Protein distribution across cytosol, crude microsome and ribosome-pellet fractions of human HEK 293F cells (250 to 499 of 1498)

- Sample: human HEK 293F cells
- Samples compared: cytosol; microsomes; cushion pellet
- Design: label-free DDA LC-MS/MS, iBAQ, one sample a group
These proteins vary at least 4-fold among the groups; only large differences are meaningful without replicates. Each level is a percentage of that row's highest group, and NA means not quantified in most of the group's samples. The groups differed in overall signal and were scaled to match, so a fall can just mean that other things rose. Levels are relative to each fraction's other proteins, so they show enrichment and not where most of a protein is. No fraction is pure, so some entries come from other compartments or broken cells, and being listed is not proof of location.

gene_name	protein	cytosol	microsomes	cushion pellet
HSD17B10	3-hydroxyacyl-CoA dehydrogenase type-2	<1	100	1
GYG1	Glycogenin-1	12	<1	100
PGD	6-phosphogluconate dehydrogenase, decarboxylating	100	10	26
GPI	Glucose-6-phosphate isomerase	100	7	32
ELAVL1	ELAV-like protein 1	7	12	100
CCT4	T-complex protein 1 subunit delta	100	35	21
EIF3D	Eukaryotic translation initiation factor 3 subunit D	22	13	100
DDX17	Probable ATP-dependent RNA helicase DDX17	9	14	100
TRIM28	Transcription intermediary factor 1-beta	100	8	14
SEC61A1	Protein transport protein Sec61 subunit alpha isoform 1	11	100	10
CKAP4	Cytoskeleton-associated protein 4	<1	100	1
TAGLN2	Transgelin-2	100	49	3
UQCRC2	Cytochrome b-c1 complex subunit 2, mitochondrial	NA	100	<1
COX5A	Cytochrome c oxidase subunit 5A, mitochondrial	1	100	<1
AK2	Adenylate kinase 2, mitochondrial	<1	100	1
RCN2	Reticulocalbin-2	1	100	1
SSB	Lupus La protein	100	15	16
EIF3L	Eukaryotic translation initiation factor 3 subunit L	26	23	100
TMX1	Thioredoxin-related transmembrane protein 1	<1	100	5
LRPPRC	Leucine-rich PPR motif-containing protein, mitochondrial	<1	100	2
MAP4	Microtubule-associated protein 4	12	5	100
IGF2BP2	Insulin-like growth factor 2 mRNA-binding protein 2	9	13	100
ACAT1	Acetyl-CoA acetyltransferase, mitochondrial	1	100	1
SCP2	Sterol carrier protein 2	<1	100	18
MDH1	Malate dehydrogenase, cytoplasmic	100	14	15
BANF1	Barrier-to-autointegration factor	4	100	13
NMT1	Glycylpeptide N-tetradecanoyltransferase 1	11	12	100
HMGB2	High mobility group protein B2	24	100	30
TXNDC5	Thioredoxin domain-containing protein 5	3	100	12
EIF4A3	Eukaryotic initiation factor 4A-III	23	22	100
PHGDH	D-3-phosphoglycerate dehydrogenase	100	13	3
MYDGF	Myeloid-derived growth factor	5	100	6
ANXA2/ANXA2P2	Annexin A2	4	100	<1
SLC1A5	Neutral amino acid transporter B(0)	2	100	1
PARP1	Poly [ADP-ribose] polymerase 1	13	71	100
IMPDH2	Inosine-5'-monophosphate dehydrogenase 2	100	10	3
EIF3A	Eukaryotic translation initiation factor 3 subunit A	35	17	100
VAPA	Vesicle-associated membrane protein-associated protein A	1	100	3
NASP	Nuclear autoantigenic sperm protein	100	8	12
EIF3G	Eukaryotic translation initiation factor 3 subunit G	36	16	100
PDHB	Pyruvate dehydrogenase E1 component subunit beta, mitochondrial	<1	100	1
ECH1	Delta(3,5)-Delta(2,4)-dienoyl-CoA isomerase, mitochondrial	<1	100	5
FKBP10	Peptidyl-prolyl cis-trans isomerase FKBP10	2	100	6
UBE2N/UBE2NL	Ubiquitin-conjugating enzyme E2 N	100	13	15
EIF3H	Eukaryotic translation initiation factor 3 subunit H	31	16	100
HSPA4	Heat shock 70 kDa protein 4	100	13	8
MSI2	RNA-binding protein Musashi homolog 2	11	12	100
MARCKS	Myristoylated alanine-rich C-kinase substrate	65	100	11
GCN1	Stalled ribosome sensor GCN1	5	12	100
PSMA7	Proteasome subunit alpha type-7	100	8	11
RANBP1	Ran-specific GTPase-activating protein	100	41	16
HADH	Hydroxyacyl-coenzyme A dehydrogenase, mitochondrial	NA	100	3
PPA1	Inorganic pyrophosphatase	100	15	6
SBDS	Ribosome maturation protein SBDS	10	9	100
DDOST	Dolichyl-diphosphooligosaccharide--protein glycosyltransferase 48 kDa subunit	<1	100	14
HNRNPDL	Heterogeneous nuclear ribonucleoprotein D-like	12	25	100
HDLBP	Vigilin	10	55	100
APRT	Adenine phosphoribosyltransferase	100	13	2
RBM3	RNA-binding protein 3	5	10	100
EIF4G1	Eukaryotic translation initiation factor 4 gamma 1	40	17	100
NAP1L1	Nucleosome assembly protein 1-like 1	100	14	<1
ST13/ST13P5	Hsc70-interacting protein	100	35	2
NTPCR	Cancer-related nucleoside-triphosphatase	11	18	100
IMMT	MICOS complex subunit MIC60	<1	100	<1
EIF4E	Eukaryotic translation initiation factor 4E	15	9	100
GDI2	Rab GDP dissociation inhibitor beta	100	14	9
HMGCS1	Hydroxymethylglutaryl-CoA synthase, cytoplasmic	100	12	10
CACYBP	Calcyclin-binding protein	100	20	74
FASN	Fatty acid synthase	100	13	5
VCP	Transitional endoplasmic reticulum ATPase	38	100	11
HSD17B12	Very-long-chain 3-oxoacyl-CoA reductase	1	100	3
ARL8B	ADP-ribosylation factor-like protein 8B	5	100	3
HYOU1	Hypoxia up-regulated protein 1	2	100	6
RBBP7	Histone-binding protein RBBP7	100	25	14
PSMA5	Proteasome subunit alpha type-5	100	8	8
ATP5PO	ATP synthase peripheral stalk subunit OSCP, mitochondrial	NA	100	<1
EIF3K	Eukaryotic translation initiation factor 3 subunit K	45	20	100
ADI1	Acireductone dioxygenase	14	NA	100
ACO2	Aconitate hydratase, mitochondrial	<1	100	<1
SLC25A11	Mitochondrial 2-oxoglutarate/malate carrier protein	<1	100	<1
KPNB1	Importin subunit beta-1	100	41	12
AIFM1	Apoptosis-inducing factor 1, mitochondrial	<1	100	NA
ANXA6	Annexin A6	2	100	1
PSMB4	Proteasome subunit beta type-4	100	7	14
SOD2	Superoxide dismutase [Mn], mitochondrial	<1	100	NA
SPCS3	Signal peptidase complex subunit 3	NA	100	10
SRSF2	Serine/arginine-rich splicing factor 2	83	100	13
PGRMC1	Membrane-associated progesterone receptor component 1	<1	100	5
EIF2A	Eukaryotic translation initiation factor 2A	11	6	100
EIF3I	Eukaryotic translation initiation factor 3 subunit I	48	21	100
RPS10		15	29	100
TXNDC12	Thioredoxin domain-containing protein 12	5	100	3
ANP32A	Acidic leucine-rich nuclear phosphoprotein 32 family member A	100	14	35
ALDH18A1	Delta-1-pyrroline-5-carboxylate synthase	NA	100	<1
APEX1	DNA repair nuclease/redox regulator APEX1	33	24	100
SRPRB	Signal recognition particle receptor subunit beta	<1	100	4
HADHA	Trifunctional enzyme subunit alpha, mitochondrial	<1	100	1
SSR1	Translocon-associated protein subunit alpha	NA	100	6
ACYP1	Acylphosphatase-1	28	9	100
EMD	Emerin	2	100	2
VAMP3	Vesicle-associated membrane protein 3	<1	100	NA
UQCRFS1/UQCRFS1P1	Cytochrome b-c1 complex subunit Rieske, mitochondrial	<1	100	2
ATP1B3	Sodium/potassium-transporting ATPase subunit beta-3	2	100	3
SDHB	Succinate dehydrogenase [ubiquinone] iron-sulfur subunit, mitochondrial	NA	100	2
TMED2	Transmembrane emp24 domain-containing protein 2	5	100	6
STIP1	Stress-induced-phosphoprotein 1	100	23	10
TIMM50	Mitochondrial import inner membrane translocase subunit TIM50	1	100	<1
HNRNPA3	Heterogeneous nuclear ribonucleoprotein A3	16	43	100
PSMA4	Proteasome subunit alpha type-4	100	9	17
SSR4	Translocon-associated protein subunit delta	NA	100	5
STOML2	Stomatin-like protein 2, mitochondrial	NA	100	<1
RECQL	ATP-dependent DNA helicase Q1	9	6	100
LMNB1	Lamin-B1	2	100	6
CLIC1	Chloride intracellular channel protein 1	100	25	5
RAD23B	UV excision repair protein RAD23 homolog B	100	21	5
TMED9	Transmembrane emp24 domain-containing protein 9	5	100	6
MYH9	Myosin-9	100	47	4
HADHB	Trifunctional enzyme subunit beta, mitochondrial	<1	100	2
ARL6IP5	PRA1 family protein 3	2	100	17
PYCR2	Pyrroline-5-carboxylate reductase 2	NA	100	<1
CSE1L	Exportin-2	100	9	18
RAB2A	Ras-related protein Rab-2A	3	100	2
MARCKSL1	MARCKS-related protein	26	100	5
ZMPSTE24	CAAX prenyl protease 1 homolog	<1	100	7
POLDIP3	Polymerase delta-interacting protein 3	6	100	56
SDHA	Succinate dehydrogenase [ubiquinone] flavoprotein subunit, mitochondrial	3	100	2
SLC25A13	Electrogenic aspartate/glutamate antiporter SLC25A13, mitochondrial	<1	100	<1
RER1	Protein RER1	3	100	NA
RBMX	RNA-binding motif protein, X chromosome	8	27	100
FTH1	Ferritin heavy chain	14	24	100
HPRT1	Hypoxanthine-guanine phosphoribosyltransferase	100	6	3
ECHS1	Enoyl-CoA hydratase, mitochondrial	1	100	2
COX5B	Cytochrome c oxidase subunit 5B, mitochondrial	3	100	16
MYL6	Myosin light polypeptide 6	100	93	5
ATP5PD	ATP synthase peripheral stalk subunit d, mitochondrial	NA	100	<1
UBE2M	NEDD8-conjugating enzyme Ubc12	100	10	6
SRPK1	SRSF protein kinase 1	11	13	100
FLOT2	Flotillin-2	1	100	2
ATXN2L	Ataxin-2-like protein	8	5	100
CISD2	CDGSH iron-sulfur domain-containing protein 2	NA	100	12
AHSA1	Activator of 90 kDa heat shock protein ATPase homolog 1	100	5	2
FLOT1	Flotillin-1	<1	100	<1
SURF4	Surfeit locus protein 4	9	100	6
ZC3H15	Zinc finger CCCH domain-containing protein 15	11	14	100
NUFIP2	FMR1-interacting protein NUFIP2	5	2	100
UQCRC1	Cytochrome b-c1 complex subunit 1, mitochondrial	NA	100	3
IDH3A	Isocitrate dehydrogenase [NAD] subunit alpha, mitochondrial	NA	100	<1
TUBB2B	Tubulin beta-2B chain	100	10	8
LMAN2	Vesicular integral-membrane protein VIP36	3	100	10
RAB10	Ras-related protein Rab-10	13	100	2
CYB5B	Cytochrome b5 type B	8	100	20
GLUD1/GLUD2	Glutamate dehydrogenase 1, mitochondrial	1	100	10
PSMB7	Proteasome subunit beta type-7	100	7	3
NPEPPS	Puromycin-sensitive aminopeptidase	100	19	4
APMAP	Adipocyte plasma membrane-associated protein	2	100	5
DDX6	Probable ATP-dependent RNA helicase DDX6	16	15	100
CRABP2	Cellular retinoic acid-binding protein 2	100	7	4
EEF1A2	Elongation factor 1-alpha 2	16	10	100
ECI1	Enoyl-CoA delta isomerase 1, mitochondrial	NA	100	2
TARS1	Threonine--tRNA ligase 1, cytoplasmic	100	10	9
HNRNPL	Heterogeneous nuclear ribonucleoprotein L	12	45	100
KRT8	Keratin, type II cytoskeletal 8	100	36	6
PSMB6	Proteasome subunit beta type-6	100	24	14
GNL3	Guanine nucleotide-binding protein-like 3	5	1	100
GSTO1	Glutathione S-transferase omega-1	100	13	8
PURA	Transcriptional activator protein Pur-alpha	10	17	100
BASP1	Brain acid soluble protein 1	2	100	NA
DDT/DDTL	D-dopachrome decarboxylase	100	10	11
NNT	NAD(P) transhydrogenase, mitochondrial	<1	100	<1
HINT1	Adenosine 5'-monophosphoramidase HINT1	100	14	9
ERLIN2	Erlin-2	4	100	7
NAP1L4	Nucleosome assembly protein 1-like 4	100	12	3
PSMB3	Proteasome subunit beta type-3	100	6	10
AKR1B1	Aldo-keto reductase family 1 member B1	100	17	11
RHOA	Transforming protein RhoA	32	100	6
PSMA3	Proteasome subunit alpha type-3	100	4	9
STT3A	Dolichyl-diphosphooligosaccharide--protein glycosyltransferase subunit STT3A	<1	100	7
ALDH3A2	Aldehyde dehydrogenase family 3 member A2	<1	100	9
FAM98A	Protein FAM98A	3	5	100
TECR	Very-long-chain enoyl-CoA reductase	2	100	4
ALYREF	THO complex subunit 4	17	22	100
CPVL	Probable serine carboxypeptidase CPVL	1	100	2
HMGB3	High mobility group protein B3	17	100	24
PPP2R1A	Serine/threonine-protein phosphatase 2A 65 kDa regulatory subunit A alpha isoform	100	25	8
ATAD3A	ATPase family AAA domain-containing protein 3A	NA	100	1
DNAJB11	DnaJ homolog subfamily B member 11	2	100	8
PRMT1	Protein arginine N-methyltransferase 1	100	8	10
MOV10	Helicase MOV-10	10	10	100
TIMM23	Mitochondrial import inner membrane translocase subunit Tim23	NA	100	3
BCAP31	B-cell receptor-associated protein 31	2	100	3
GYS1	Glycogen [starch] synthase, muscle	10	1	100
ALDH7A1	Alpha-aminoadipic semialdehyde dehydrogenase	43	100	3
ACAT2	Acetyl-CoA acetyltransferase, cytosolic	100	16	3
TOMM70	Mitochondrial import receptor subunit TOM70	<1	100	NA
LONP1	Lon protease homolog, mitochondrial	<1	100	<1
GATD3	Glutamine amidotransferase-like class 1 domain-containing protein 3, mitochondrial	<1	100	2
HM13	Signal peptide peptidase	NA	100	9
EIF3E	Eukaryotic translation initiation factor 3 subunit E	28	18	100
SAE1	SUMO-activating enzyme subunit 1	100	6	7
UPF1	Regulator of nonsense transcripts 1	13	10	100
SRM	Spermidine synthase	100	9	11
COLGALT1	Procollagen galactosyltransferase 1	<1	100	3
PFN2	Profilin-2	100	11	9
PSMC5	26S proteasome regulatory subunit 8	100	13	27
YWHAZ	14-3-3 protein zeta/delta	100	53	19
DLAT	Dihydrolipoyllysine-residue acetyltransferase component of pyruvate dehydrogenase complex, mitochondrial	<1	100	<1
PRDX5	Peroxiredoxin-5, mitochondrial	21	100	1
GRSF1	G-rich sequence factor 1	<1	100	<1
BSG	Basigin	2	100	5
OLA1	Obg-like ATPase 1	100	9	6
SUCLG2	Succinate--CoA ligase [GDP-forming] subunit beta, mitochondrial	3	100	1
NDUFS3	NADH dehydrogenase [ubiquinone] iron-sulfur protein 3, mitochondrial	3	100	7
ESD	S-formylglutathione hydrolase	100	4	5
NUDT5	ADP-sugar pyrophosphatase	100	7	3
MRPL42	Large ribosomal subunit protein mL42	NA	9	100
YWHAQ	14-3-3 protein theta	100	49	16
CMPK1	UMP-CMP kinase	100	14	NA
TRMT10C	tRNA methyltransferase 10 homolog C	<1	100	9
NUDC	Nuclear migration protein nudC	100	18	4
PSMA1	Proteasome subunit alpha type-1	100	13	14
ACADM	Medium-chain specific acyl-CoA dehydrogenase, mitochondrial	6	100	3
PSMA6	Proteasome subunit alpha type-6	100	5	8
KTN1	Kinectin	3	100	7
EIF5B	Eukaryotic translation initiation factor 5B	38	20	100
TALDO1	Transaldolase	100	5	5
ERP44	Endoplasmic reticulum resident protein 44	10	100	4
MRPL41	Large ribosomal subunit protein mL41	NA	100	2
ACTN4	Alpha-actinin-4	51	100	2
MRPL19	Large ribosomal subunit protein bL19m	3	100	4
SMN1	Survival motor neuron protein	8	9	100
CCDC47	PAT complex subunit CCDC47	3	100	4
AGK	Acylglycerol kinase, mitochondrial	NA	100	3
SEPTIN11	Septin-11	19	100	74
DLST	Dihydrolipoyllysine-residue succinyltransferase component of 2-oxoglutarate dehydrogenase complex, mitochondrial	2	100	NA
HDGF	Hepatoma-derived growth factor	100	8	8
PSMD11	26S proteasome non-ATPase regulatory subunit 11	100	6	3
MCM3	DNA replication licensing factor MCM3	100	14	4
CLTC	Clathrin heavy chain 1	100	76	14
EIF3M	Eukaryotic translation initiation factor 3 subunit M	31	16	100
ARCN1	Coatomer subunit delta	33	100	5
YARS1	Tyrosine--tRNA ligase, cytoplasmic	100	8	51
LCP1	Plastin-2	100	32	6
KRT18	Keratin, type I cytoskeletal 18	100	28	<1
FKBP2	Peptidyl-prolyl cis-trans isomerase FKBP2	5	100	11
TMEM109	Voltage-gated monoatomic cation channel TMEM109	98	100	17
VAPB	Vesicle-associated membrane protein-associated protein B/C	NA	100	5
EZR	Ezrin	30	100	8
LAMTOR5	Ragulator complex protein LAMTOR5	15	100	NA
RCC2	Protein RCC2	15	22	100
HMGCR	3-hydroxy-3-methylglutaryl-coenzyme A reductase	NA	25	100